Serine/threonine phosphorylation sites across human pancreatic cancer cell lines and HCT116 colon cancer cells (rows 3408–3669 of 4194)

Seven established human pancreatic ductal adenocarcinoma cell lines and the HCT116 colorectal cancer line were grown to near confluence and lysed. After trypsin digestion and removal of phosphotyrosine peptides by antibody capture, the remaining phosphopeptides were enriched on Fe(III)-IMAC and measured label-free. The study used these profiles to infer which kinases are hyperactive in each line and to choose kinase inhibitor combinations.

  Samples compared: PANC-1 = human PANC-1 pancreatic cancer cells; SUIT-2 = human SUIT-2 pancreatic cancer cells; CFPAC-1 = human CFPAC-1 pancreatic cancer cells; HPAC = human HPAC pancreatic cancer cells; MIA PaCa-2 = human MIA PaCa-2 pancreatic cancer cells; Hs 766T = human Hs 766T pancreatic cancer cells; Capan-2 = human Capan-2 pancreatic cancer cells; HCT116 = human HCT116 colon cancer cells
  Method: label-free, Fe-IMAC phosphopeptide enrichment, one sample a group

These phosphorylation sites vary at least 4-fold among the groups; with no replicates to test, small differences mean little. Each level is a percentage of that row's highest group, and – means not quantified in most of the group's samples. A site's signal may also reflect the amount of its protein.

| symbol | residue | protein id | PANC-1 | SUIT-2 | CFPAC-1 | HPAC | MIA PaCa-2 | Hs 766T | Capan-2 | HCT116 |
| --- | --- | --- | --- | --- | --- | --- | --- | --- | --- | --- |
| RSF1 | S473 | Q96T23 | 66 | 100 | 22 | 55 | 37 | 39 | 75 | 24 |
| YBX1 | S209 | P67809 | 74 | 85 | 78 | 45 | 44 | – | 21 | 100 |
| KIAA1217 | T470 and/or S474 | Q5T5P2 | 29 | 21 | 100 | – | – | – | – | – |
| ELFN2 | S619 | Q5R3F8 | 20 | 13 | 44 | 21 | 14 | – | – | 100 |
| TRIOBP | S1955 | Q9H2D6 | 42 | 22 | 46 | 88 | 26 | 100 | 36 | 62 |
| NUP153 | S192 | P49790 | 35 | 17 | 100 | – | 64 | 46 | – | – |
| QSER1 | S1211 | Q2KHR3 | 78 | 65 | 24 | 34 | 67 | 53 | 17 | 100 |
| NCOR2 | S2054 | Q9Y618 | 44 | 50 | 48 | 100 | 75 | 56 | 63 | 24 |
| NCOR2 | S2058 | Q9Y618 | 44 | 50 | 48 | 100 | – | – | – | 24 |
| ARHGEF7 | S694 | Q14155 | 13 | 27 | 39 | 46 | 46 | 100 | 27 | 91 |
| AFAP1L1 | S747 | Q8TED9 | 9 | 4 | 11 | – | – | 100 | – | – |
| ARHGAP12 | T231 | Q8IWW6 | 21 | 63 | 86 | 74 | 100 | – | 66 | – |
| KRT18 | S305 | P05783 | 43 | 25 | 100 | 92 | 42 | 7 | 78 | 13 |
| SH3BP4 | S279 | Q9P0V3 | 68 | 31 | 52 | 100 | 17 | 60 | 72 | 91 |
| TCOF1 | S1376 | Q13428 | 36 | 100 | 21 | 19 | – | – | – | 53 |
| HDAC5 | S1108 | Q9UQL6 | 36 | – | 100 | – | 19 | – | – | – |
| SCRIB | T1342 and/or S1348 | Q14160 | 23 | 42 | 83 | 78 | 39 | 100 | 55 | – |
| GFPT2 | S244 | O94808 | – | – | – | – | – | 100 | – | 20 |
| USP24 | S2561 | Q9UPU5 | 87 | 59 | 44 | 100 | 30 | 66 | 35 | 20 |
| CTBP2 | T364 | P56545 | – | – | 100 | – | 27 | 15 | 39 | 34 |
| TOP2A | S29 | P11388 | 47 | 43 | 100 | 13 | 50 | 47 | 36 | 17 |
| LRCH3 | S324 | Q96II8 | 100 | 50 | 33 | 32 | 39 | 39 | 15 | 27 |
| STARD3NL | S193 | O95772 | 35 | – | 20 | 19 | 100 | 40 | 60 | 13 |
| ARFGEF2 | S277 | Q9Y6D5 | – | 53 | 100 | 44 | 26 | 75 | 47 | 18 |
| NOL4L | S130 | Q96MY1 | 40 | 34 | 67 | 86 | 50 | 14 | 100 | – |
| HSP90AB1/HSP90AB3P/HSP90AB2P | S532 | P08238 | 36 | 19 | 14 | – | 15 | 15 | – | 100 |
| CDK18 | S14 | Q07002 | – | 29 | 47 | 53 | 8 | – | 100 | 33 |
| ACOT9 | S375 | Q9Y305 | 23 | 100 | – | – | 11 | – | 48 | 92 |
| VAMP4 | S30 | O75379 | 100 | 78 | 67 | 43 | 54 | 40 | 49 | 18 |
| GAB2 | S368 | Q9UQC2 | 35 | 52 | – | 12 | 38 | 100 | 12 | – |
| SAMD4B | S243 | Q5PRF9 | 100 | 9 | – | – | 13 | 9 | 6 | – |
| MTCL1 | T1417 | Q9Y4B5 | 60 | 100 | – | – | 81 | – | 10 | 48 |
| MTCL1 | S1421 | Q9Y4B5 | 60 | 100 | 30 | – | 81 | 36 | 10 | 48 |
| PRAG1 | S263 | Q86YV5 | – | 38 | 28 | 100 | 17 | 41 | 34 | – |
| SON | S1780 | P18583 | 14 | 29 | 37 | – | – | 80 | 56 | 100 |
| CRYBG2 | S627 | Q8N1P7 | – | – | 30 | 6 | – | 100 | 34 | – |
| MAPK8IP3 | S365 | Q9UPT6 | – | – | 11 | – | – | – | – | 100 |
| ZC3HC1 | S335 | Q86WB0 | 32 | 66 | 23 | 22 | 85 | 88 | 71 | 100 |
| DOCK4 | T1899 | Q8N1I0 | 35 | – | 49 | – | 49 | 100 | – | 15 |
| NFATC1 | S233 and/or S237 | O95644 | 100 | – | 25 | 6 | 26 | 61 | – | – |
| MAP2K6/MAP2K3 | S207 | P52564 | 76 | 21 | 100 | 39 | 37 | 8 | 12 | 8 |
| TTC7B | S630 | Q86TV6 | 8 | 52 | – | – | 100 | 17 | 17 | 14 |
| TTC7B | S625 and/or S629 | Q86TV6 | 8 | 52 | 16 | – | 100 | 17 | 17 | 14 |
| NHSL1 | S328 | Q5SYE7 | 25 | 100 | 33 | 58 | 33 | 56 | 93 | 35 |
| SLC2A1 | S226 | P11166 | – | – | 29 | – | – | 100 | 4 | 5 |
| DIP2B | S100 | Q9P265 | – | – | – | – | 6 | 100 | 84 | 66 |
| NFATC4 | S289 | Q14934 | – | 20 | 100 | – | 23 | – | 64 | – |
| HNRNPD | S87 | Q14103 | 50 | 60 | 84 | 79 | 82 | 21 | 100 | 35 |
| RAF1 | S43 | P04049 | 15 | 24 | 29 | 53 | 100 | 66 | 37 | 62 |
| PTK2 | Y397 | Q05397 | 85 | 100 | 27 | 65 | 44 | 34 | 23 | – |
| KIFC1 | S6 | Q9BW19 | 46 | 89 | 58 | 23 | 76 | 84 | 53 | 100 |
| ENSA | S109 | O43768 | 57 | – | – | 76 | 100 | – | – | 11 |
| RTN1 | S352 | Q16799 | – | 6 | – | – | – | 100 | 16 | – |
| CLIP2 | S207 and/or S209 | Q9UDT6 | 29 | 36 | 72 | 13 | 12 | 19 | 100 | 9 |
| KRT8 | T6 | P05787 | 42 | – | 25 | 100 | – | – | 15 | – |
| ERICH1 | S254 | Q86X53 | 25 | 46 | – | 47 | 40 | 100 | 34 | 81 |
| CCDC9 | S521 | Q9Y3X0 | 100 | 90 | 19 | 52 | 32 | 17 | 12 | 37 |
| TASOR | S927 | Q9UK61 | 47 | 44 | 18 | 47 | 100 | 41 | 42 | 43 |
| TP53BP1 | S1114 | Q12888 | 100 | 19 | 86 | 82 | 59 | 20 | 81 | 36 |
| ARCN1 | S493 | P48444 | – | 77 | 100 | 25 | 36 | – | 33 | 22 |
| LMNB2 | S424 | Q03252 | – | – | – | 20 | – | – | – | 100 |
| RAB11FIP1/RAB11FIP2 | S156 | Q6WKZ4 | 17 | 30 | 100 | 55 | 30 | 12 | 49 | 48 |
| CEP131 | S47 | Q9UPN4 | 34 | – | – | – | – | 21 | – | 100 |
| SIX4 | S44 | Q9UIU6 | – | – | 25 | 69 | 100 | – | 21 | – |
| NFIL3 | S301 | Q16649 | 38 | 20 | – | 40 | 22 | – | 17 | 100 |
| PTDSS1 | S442 | P48651 | 91 | 100 | 11 | 12 | 60 | 63 | 21 | 39 |
| ARFGEF1 | S1569 | Q9Y6D6 | 59 | 53 | 45 | 67 | 47 | 40 | 100 | 8 |
| SERINC1 | S364 | Q9NRX5 | 74 | 60 | 82 | 44 | 46 | 100 | 24 | 20 |
| TBC1D12 | S187 | O60347 | 100 | – | 15 | 34 | 20 | 13 | – | 11 |
| NEK9 | T333 | Q8TD19 | – | 12 | 100 | 34 | 31 | 25 | 29 | 27 |
| SMARCAD1 | S124 and/or S127 | Q9H4L7 | 13 | 34 | 10 | 15 | 45 | 63 | 77 | 100 |
| NBEAL2 | T1867 | Q6ZNJ1 | – | 24 | 100 | 50 | 11 | 13 | 22 | 18 |
| DENND5B | S1076 | Q6ZUT9 | 100 | 14 | 12 | 23 | 62 | 26 | 20 | 13 |
| EIF2S2 | S105 | P20042 | 100 | 58 | 41 | 96 | 61 | 52 | 52 | 24 |
| PKP2 | S294 | Q99959 | – | 23 | 100 | 50 | 45 | 18 | – | – |
| MAP3K2 | S331 | Q9Y2U5 | 44 | 27 | 100 | 34 | 33 | 27 | 46 | 13 |
| TJP2 | S196 and/or S200 | Q9UDY2 | 7 | 7 | 24 | 100 | 22 | 9 | 26 | 10 |
| CCDC6 | T380 | Q16204 | – | 32 | 39 | 35 | 16 | 100 | – | – |
| EIF3J | S13 | O75822 | 58 | 37 | 19 | 45 | 45 | 100 | 35 | 22 |
| NFX1 | S50 | Q12986 | 62 | 34 | 26 | 41 | 47 | 100 | 22 | 58 |
| OCC1 | S28 | Q8TAD7 | – | 100 | 73 | – | 28 | 12 | 7 | 10 |
| TNKS1BP1 | S1652 | Q9C0C2 | 63 | 58 | 100 | 40 | 74 | 66 | 30 | 10 |
| MAF1 | S75 | Q9H063 | 50 | 55 | 9 | 28 | 66 | 100 | 75 | 58 |
| HELZ | S1317 | P42694 | 34 | 71 | 100 | 42 | 49 | 19 | 36 | 89 |
| BCLAF1 | S884 | Q9NYF8 | 25 | – | 30 | – | – | 11 | 10 | 100 |
| PATL1 | T194 | Q86TB9 | 58 | 37 | 21 | 17 | 39 | 100 | 62 | – |
| LARP1 | T1071 | Q6PKG0 | 58 | 75 | 25 | – | 28 | 100 | 33 | 47 |
| STIP1 | S481 | P31948 | 59 | 95 | 50 | 41 | 100 | 25 | 60 | 57 |
| ARK2N | S67 | Q96B23 | 30 | 23 | 35 | 35 | 36 | 30 | 30 | 100 |
| KIAA0930 | S279 | Q6ICG6 | 18 | 76 | 66 | – | – | – | – | 100 |
| SHROOM3 | S664 | Q8TF72 | 12 | 16 | 62 | 100 | – | 32 | 35 | 15 |
| LIMCH1 | S377 | Q9UPQ0 | – | – | 15 | 8 | 100 | – | – | – |
| FBRSL1 | S1034 | Q9HCM7 | 35 | 82 | – | 31 | 54 | 25 | 22 | 100 |
| SHARPIN | S165 | Q9H0F6 | 18 | 24 | 59 | 65 | 24 | 100 | 46 | 12 |
| TNFAIP3 | S645 | P21580 | – | 17 | 100 | 42 | 31 | 13 | 20 | – |
| LBR | S97 | Q14739 | 5 | 83 | 100 | 60 | 14 | 15 | – | – |
| TNKS1BP1 | S1476 | Q9C0C2 | 34 | 19 | 55 | 54 | 100 | 70 | 54 | – |
| CLDN4 | S194 and/or S198 | O14493 | 11 | – | 100 | 25 | – | – | – | – |
| ADD3 | S42 | Q9UEY8 | 14 | 29 | 39 | 54 | 23 | 35 | 100 | 12 |
| USP16 | S552 | Q9Y5T5 | 39 | 69 | 56 | 20 | 31 | 49 | – | 100 |
| KIAA1671 | S1800 | Q9BY89 | 43 | 26 | 29 | 17 | 23 | 100 | – | – |
| ATN1 | S79 | P54259 | 19 | 43 | 25 | 34 | 43 | 41 | 59 | 100 |
| KANK2 | T176 | Q63ZY3 | – | 15 | – | – | 100 | – | – | – |
| SETD1A | S36 | O15047 | – | – | 25 | 9 | – | 100 | – | – |
| RBM3 | S147 | P98179 | 38 | 11 | – | 11 | 32 | 100 | 26 | – |
| STX18 | S189 | Q9P2W9 | – | 47 | 46 | 21 | 31 | 38 | 71 | 100 |
| NCOR2 | T553 and/or S554 | Q9Y618 | 30 | 21 | 43 | 100 | 48 | 91 | 70 | 25 |
| ATAD2 | S337 | Q6PL18 | – | – | 11 | 35 | 100 | – | 35 | – |
| TPI1 | S212 | P60174 | 20 | 36 | 71 | 88 | 31 | 44 | 100 | 70 |
| DOCK5 | S1834 | Q9H7D0 | 13 | 16 | 21 | 39 | 28 | 100 | 47 | 10 |
| MARCKSL1 | S135 | P49006 | 39 | 50 | 42 | 29 | 24 | – | 31 | 100 |
| MYCBP2 | S3505 | O75592 | 33 | 50 | 33 | 51 | 48 | 100 | 79 | 23 |
| CDK16 | S12 | Q00536 | 88 | 83 | 70 | 25 | 48 | 100 | 51 | 59 |
| JPH2 | S486 and/or T490 | Q9BR39 | – | 23 | – | – | 28 | 100 | 28 | – |
| NHSL3 | S612 | Q9P206 | 19 | 34 | 94 | 74 | 42 | – | 100 | 24 |
| PSME3 | S24 | P61289 | – | 22 | 11 | 22 | 10 | 8 | – | 100 |
| BRCA1 | S1217 and/or S1218 | P38398 | 57 | 100 | – | 74 | 83 | – | 32 | 23 |
| NAV1 | S808 | Q8NEY1 | 18 | – | 26 | – | 18 | – | 100 | 48 |
| SEC14L1 | T234 | Q92503 | 100 | 64 | – | 18 | 51 | 65 | 60 | – |
| STK39 | S371 | Q9UEW8 | 28 | 20 | 25 | 47 | 38 | 7 | 100 | 18 |
| ULK1 | S469 | O75385 | 100 | – | 47 | 12 | 38 | 22 | 21 | 8 |
| YJU2B | S362 | P13994 | 42 | 59 | 22 | 48 | 41 | 52 | 53 | 100 |
| NUMB | S241 | P49757 | – | – | 100 | – | – | 16 | 34 | – |
| LIG3 | S913 | P49916 | 93 | 100 | 10 | 29 | 68 | 37 | 41 | – |
| CTTNBP2NL | S488 | Q9P2B4 | 30 | 48 | 55 | 36 | 15 | 100 | 27 | – |
| SHROOM2 | S1036 | Q13796 | – | – | 100 | – | – | 10 | 16 | – |
| RRP8 | S223 | O43159 | 88 | 67 | 20 | 15 | 100 | 55 | – | 51 |
| DNTTIP2 | T83 | Q5QJE6 | 58 | 61 | – | 55 | 62 | 33 | 16 | 100 |
| DNTTIP2 | S88 | Q5QJE6 | 58 | 61 | – | 30 | 62 | 33 | 16 | 100 |
| OXR1 | S91 | Q8N573 | – | 19 | 41 | 100 | 66 | 97 | 79 | 21 |
| NDE1 | S211 | Q9NXR1 | 33 | 61 | 40 | 24 | 31 | 100 | 76 | 20 |
| NDRG2 | S338 | Q9UN36 | – | 12 | – | 7 | – | – | 100 | 41 |
| DCAF5 | S794 | Q96JK2 | – | 48 | 100 | 66 | 72 | 21 | 83 | 27 |
| LUZP1 | S394 | Q86V48 | 27 | 23 | 20 | 23 | 37 | 100 | 20 | 11 |
| SIPA1L1 | S1433 | O43166 | 44 | – | 65 | 100 | 16 | – | 56 | 39 |
| PARP4 | T333 | Q9UKK3 | 25 | 7 | 32 | 11 | 20 | 100 | 49 | – |
| BAD | S99 | Q92934 | 54 | 29 | 18 | 27 | 60 | 40 | 28 | 100 |
| EFNB1 | S281 | P98172 | 5 | – | – | 25 | 16 | 100 | 19 | 16 |
| YES1 | Y537 | P07947 | 69 | 100 | 7 | 13 | 34 | – | – | 16 |
| HMGCS1 | S4 | Q01581 | – | – | 52 | 100 | 9 | 44 | 40 | 79 |
| PKM | S97 | P14618 | 31 | 19 | 60 | 100 | 34 | 43 | 60 | 22 |
| JMY | S713 | Q8N9B5 | 84 | 47 | 100 | 72 | 92 | 16 | 78 | 27 |
| MSH6 | S14 | P52701 | 59 | – | 22 | – | 100 | – | 50 | 68 |
| RPS9 | S153 | P46781 | – | 100 | 56 | 20 | 20 | 29 | 20 | 60 |
| PDS5A | T1208 | Q29RF7 | 54 | 72 | 55 | 21 | 94 | – | 79 | 100 |
| GTF2IRD1 | S448 | Q9UHL9 | – | – | – | 100 | – | 22 | 27 | 25 |
| SRRM2 | T2316 | Q9UQ35 | 43 | 42 | 24 | 44 | 44 | 41 | 52 | 100 |
| PRKRA | T20 | O75569 | – | – | – | – | 100 | 13 | – | – |
| ETV6 | S271 | P41212 | 15 | 22 | 12 | 100 | 19 | 6 | 24 | – |
| POLR1F | S60 | Q3B726 | – | 34 | 22 | 24 | 100 | 50 | 61 | 27 |
| MACF1 | S155 and/or S159 | O94854-2 | 22 | – | 100 | 74 | 39 | 34 | – | – |
| RNF25 | S450 | Q96BH1 | 34 | 21 | 43 | 33 | 58 | 100 | 10 | 42 |
| AKAP12 | S248 | Q02952 | 30 | 18 | 24 | – | 27 | – | – | 100 |
| DCAF15 | S310 | Q66K64 | – | 29 | 35 | – | 22 | – | 17 | 100 |
| NDRG1 | S2 | Q92597 | – | 16 | 90 | 37 | 55 | 100 | 31 | 89 |
| RIN2 | S306 | Q8WYP3 | 16 | 100 | 81 | – | – | 81 | – | – |
| GPSM3 | S35 and/or S39 | Q9Y4H4 | – | 43 | 100 | – | 62 | 8 | – | – |
| SOX13 | S310 | Q9UN79 | 19 | 10 | 100 | – | – | – | – | – |
| ANLN | S485 | Q9NQW6 | 16 | 14 | 38 | – | 47 | 100 | – | – |
| SLC4A7 | S1213 | Q9Y6M7 | – | 100 | – | – | 15 | – | 10 | 18 |
| NAP1L4 | S7 | Q99733 | 54 | 32 | 13 | 30 | 56 | 82 | 100 | 60 |
| STARD13 | S411 | Q9Y3M8 | 47 | 53 | 22 | 100 | 93 | 23 | 41 | – |
| RUNX1 | S276 | Q01196 | 15 | 20 | 100 | 78 | 28 | – | 94 | 26 |
| RAB11FIP5 | S176 | Q9BXF6 | 37 | 46 | 28 | 42 | 100 | 93 | 42 | 9 |
| MAP1B | S1792 | P46821 | – | – | 100 | 29 | – | 12 | – | – |
| DUSP9 | S16 | Q99956 | – | – | – | 10 | – | – | 13 | 100 |
| APC | S1360 | P25054 | 40 | 55 | 31 | 19 | 47 | 58 | 44 | 100 |
| SMARCAD1 | S98 | Q9H4L7 | 39 | 44 | 22 | 52 | 34 | 35 | 51 | 100 |
| USP14 | S394 | P54578 | 27 | 100 | 20 | 22 | 40 | 31 | – | – |
| ZBTB44 | S161 | Q8NCP5 | – | – | – | 22 | 24 | 27 | 100 | 25 |
| WDCP | S468 | Q9H6R7 | 100 | 45 | 18 | 17 | 27 | 26 | 15 | 97 |
| EPS8L1 | S580 | Q8TE68 | – | – | 27 | 38 | – | – | 100 | 21 |
| AFAP1L2 | S414 | Q8N4X5 | 88 | 34 | 8 | 41 | – | 100 | 28 | – |
| LARP4B | S498 | Q92615 | 7 | 9 | 31 | 18 | 100 | 12 | 7 | 26 |
| EPS8L2 | S240 | Q9H6S3 | – | – | 28 | – | 100 | – | 45 | 11 |
| LARP1B | S593 | Q659C4 | 88 | – | 100 | – | – | 21 | – | 16 |
| NKAP | S157 and/or T161 | Q8N5F7 | 50 | 73 | 100 | 10 | – | – | – | – |
| POM121C/POM121 | S674 | A8CG34 | 100 | 55 | 55 | – | 18 | 23 | 22 | 49 |
| VIM | S205 | P08670 | 100 | 57 | 23 | – | 16 | 8 | – | – |
| NOL12 | S139 and/or S140 | Q9UGY1 | 40 | 63 | 14 | 63 | – | – | – | 100 |
| WASHC2A/WASHC2C | S498 | Q641Q2 | 72 | 63 | 36 | 25 | 91 | 100 | – | 25 |
| RBBP8 | T315 | Q99708 | – | – | – | – | 9 | 100 | – | 89 |
| H1-4 | S187 | P10412 | 27 | 35 | 10 | 5 | 71 | 100 | 49 | 51 |
| ITPRID2 | T442 | P28290 | – | 87 | – | – | 20 | 16 | 21 | 100 |
| UBAP1 | S146 | Q9NZ09 | 41 | 48 | 33 | 50 | 18 | 48 | – | 100 |
| CEP55 | S425 and/or S428 | Q53EZ4 | 43 | 100 | 51 | 19 | 39 | – | 66 | 46 |
| SNX2 | S185 | O60749 | 18 | – | 37 | 23 | 100 | – | 44 | 26 |
| SLC38A2 | Y41 | Q96QD8 | 11 | 18 | 14 | 83 | 19 | 100 | – | 13 |
| UIMC1 | S101 | Q96RL1 | 48 | 56 | 100 | 26 | 55 | 79 | 54 | 12 |
| RANBP2 | T1412 | P49792 | 78 | 87 | 43 | 23 | 100 | 55 | 67 | 78 |
| TJP2 | S920 | Q9UDY2 | – | – | 15 | 100 | 24 | – | 46 | 7 |
| KIAA1217 | S1044 | Q5T5P2 | 37 | 24 | 100 | – | 40 | 89 | 64 | – |
| KRT18 | T8 | P05783 | 29 | 17 | 18 | 100 | – | 7 | 23 | – |
| FAM83E | S351 | Q2M2I3 | – | – | 100 | – | – | – | 13 | – |
| HASPIN | S147 | Q8TF76 | – | 33 | 10 | 39 | 55 | 32 | 23 | 100 |
| PPM1H | S211 | Q9ULR3 | 15 | – | – | 46 | 53 | – | 100 | 58 |
| SMAD9/SMAD1 | S465 and/or S467 | O15198 | – | 19 | – | 49 | 27 | – | 100 | 33 |
| CCDC6 | S352 | Q16204 | 35 | 29 | 53 | 43 | 16 | 52 | 100 | 30 |
| PABIR2 | S25 | Q7Z309 | 40 | 100 | – | – | 10 | 14 | 8 | 48 |
| MTA2 | T534 | O94776 | – | 38 | 21 | – | 55 | 60 | 45 | 100 |
| FAF1 | S320 | Q9UNN5 | 27 | 39 | 100 | 60 | – | 20 | 37 | 32 |
| AKR1B1 | S215 | P15121 | – | – | – | 100 | – | 10 | – | – |
| ANK3 | S861 and/or S867 | Q12955 | – | – | – | 100 | 37 | – | – | 5 |
| ITGB4 | T1512 | P16144 | – | 9 | 60 | – | 23 | 22 | 100 | – |
| RGPD8/RGPD5 | S21 | O14715 | 45 | 38 | 13 | 30 | 11 | 9 | 20 | 100 |
| VILL | S773 | O15195 | – | – | 100 | 99 | – | – | 22 | – |
| MYO18A | S2041 and/or S2043 | Q92614 | 38 | 60 | 100 | 82 | 86 | 21 | 95 | 35 |
| ARHGAP29 | S1019 | Q52LW3 | 100 | 87 | 27 | 65 | 39 | 68 | 5 | 17 |
| CAVIN3 | T205 | Q969G5 | 100 | – | 4 | – | 37 | 40 | – | 10 |
| TRAFD1 | S480 | O14545 | 43 | – | 100 | 12 | 16 | 32 | 24 | 56 |
| CDC42BPA | S1651 | Q5VT25 | 28 | 100 | 29 | 25 | 17 | 30 | 55 | – |
| PLEC | S4382 | Q15149 | 77 | 48 | 70 | 100 | 39 | 25 | 20 | 44 |
| PGRMC2 | S104 | O15173 | 15 | – | 100 | – | – | – | – | – |
| ARHGAP31 | S346 | Q2M1Z3 | – | 20 | – | – | 31 | 100 | – | – |
| IFIH1 | S301 | Q9BYX4 | 36 | 27 | 32 | 66 | – | 100 | 40 | 22 |
| B4GALT1 | S73 | P15291 | – | 22 | – | 20 | 36 | 16 | 100 | – |
| STXBP5 | S759 | Q5T5C0 | 100 | 42 | 21 | 31 | 73 | 60 | 35 | 37 |
| CEP170 | S359 | Q5SW79 | 100 | 74 | 69 | 22 | 31 | 48 | 19 | 12 |
| SLC1A5 | S493 | Q15758 | 36 | 86 | 18 | 100 | 62 | 26 | 25 | 65 |
| DDX54 | S644 | Q8TDD1 | 55 | 32 | 22 | – | 47 | 14 | 14 | 100 |
| SPIRE1 | S678 | Q08AE8 | 100 | 23 | – | – | 36 | 91 | – | 82 |
| GIT1 | S410 | Q9Y2X7 | 66 | 100 | – | 51 | 60 | 40 | 14 | 93 |
| PKN2 | S302 | Q16513 | 57 | 56 | 76 | 100 | 55 | 43 | 38 | 5 |
| NCOR1 | S172 | O75376 | 32 | 66 | 20 | 46 | 100 | 54 | 62 | – |
| NCOR1 | S158 | O75376 | 32 | 66 | 20 | 46 | 100 | 54 | – | – |
| DHCR7 | S14 | Q9UBM7 | 26 | – | 56 | 45 | 7 | 34 | 67 | 100 |
| ZC3H13 | S336 | Q5T200 | 3 | 30 | 2 | 52 | 100 | 55 | 67 | – |
| UBA5 | S358 | Q9GZZ9 | 100 | 34 | 11 | 24 | 6 | 8 | – | – |
| RGS14 | S478 | O43566 | – | 10 | 100 | – | – | – | – | – |
| RRN3/RRN3P2 | S44 | Q9NYV6 | 47 | 26 | – | 14 | 23 | 74 | – | 100 |
| PLEC | S4618 | Q15149 | 59 | 28 | 96 | 100 | – | 23 | 54 | – |
| CHAF1A | S206 | Q13111 | 30 | 100 | 19 | 47 | 83 | 38 | – | 85 |
| CARS1 | S34 | P49589 | 100 | 16 | 16 | 21 | 14 | – | 14 | – |
| PCM1 | S1257 and/or S1260 | Q15154 | – | 15 | 16 | 25 | 14 | 36 | 19 | 100 |
| MAK16 | T202 | Q9BXY0 | – | – | – | – | 23 | – | – | 100 |
| KRT7 | S36 | P08729 | – | – | 60 | 100 | 12 | – | – | – |
| PSD3 | S1011 | Q9NYI0 | 24 | 39 | 16 | 36 | 12 | 69 | – | 100 |
| PRAG1 | S510 | Q86YV5 | 22 | – | – | – | – | 100 | 79 | 43 |
| FANCE | S249 | Q9HB96 | 37 | 45 | 13 | 12 | 53 | 26 | 13 | 100 |
| HJURP | S642 | Q8NCD3 | 86 | 100 | – | – | – | – | 25 | 58 |
| BRD9 | S566 | Q9H8M2 | 61 | 51 | 20 | 59 | 74 | 100 | 31 | 54 |
| SH3BP1/BARGIN | S544 | Q9Y3L3 | 14 | 15 | 36 | 100 | 12 | 11 | 16 | 72 |
| NCBP3 | T413 and/or S415 | Q53F19 | – | 52 | 9 | 17 | 100 | 39 | 28 | 100 |
| GPRC5A | T315 | Q8NFJ5 | – | – | 9 | – | – | – | 100 | – |
| PPP1R13L | T341 | Q8WUF5 | – | 22 | 19 | 40 | 27 | 28 | 100 | – |
| COPS3 | S423 | Q9UNS2 | 15 | 28 | 29 | 32 | 17 | 49 | 21 | 100 |
| SUN2 | S38 | Q9UH99 | 58 | 17 | 45 | 100 | – | 38 | 62 | – |
| PRRC2C | S1263 and/or T1265 and/or T1267 | Q9Y520 | 21 | 48 | 34 | 76 | 52 | 100 | 57 | 75 |
| PPFIBP1 | S40 | Q86W92 | 28 | 35 | 13 | 36 | 12 | 16 | 37 | 100 |
| AEBP2 | S141 | Q6ZN18 | – | 49 | 15 | 37 | 34 | – | 37 | 100 |
| CIT | S1993 | O14578 | 91 | 100 | 35 | 25 | 69 | 43 | 24 | 67 |
| CDK14 | S134 | O94921 | – | – | 16 | 100 | 5 | – | 19 | – |
| SHROOM1 | S224 | Q2M3G4 | 36 | 58 | 100 | 51 | 21 | 22 | 23 | 31 |
| ATG2B | S497 | Q96BY7 | 9 | 69 | 73 | 26 | 100 | 31 | 17 | 19 |
| FXR1 | S420 and/or S423 | P51114 | 54 | 35 | 33 | 23 | 100 | 61 | 38 | 29 |
| JMY | S974 | Q8N9B5 | 47 | 74 | 70 | 80 | 100 | 15 | 79 | – |
| NHS | S415 | Q6T4R5 | – | 37 | 100 | – | 25 | 27 | – | 21 |
| CNNM4 | S664 | Q6P4Q7 | 94 | 39 | 100 | 68 | 19 | 44 | 58 | 16 |
| AP1AR | T228 | Q63HQ0 | 11 | 51 | – | – | 26 | – | 100 | 87 |
| TJP3 | S368 | O95049 | – | – | 25 | 95 | – | – | 100 | 23 |
| LSR | T453 | Q86X29 | 20 | – | 100 | – | – | – | 24 | 19 |
| TNIK | S688 | Q9UKE5 | – | – | 41 | – | 3 | – | – | 100 |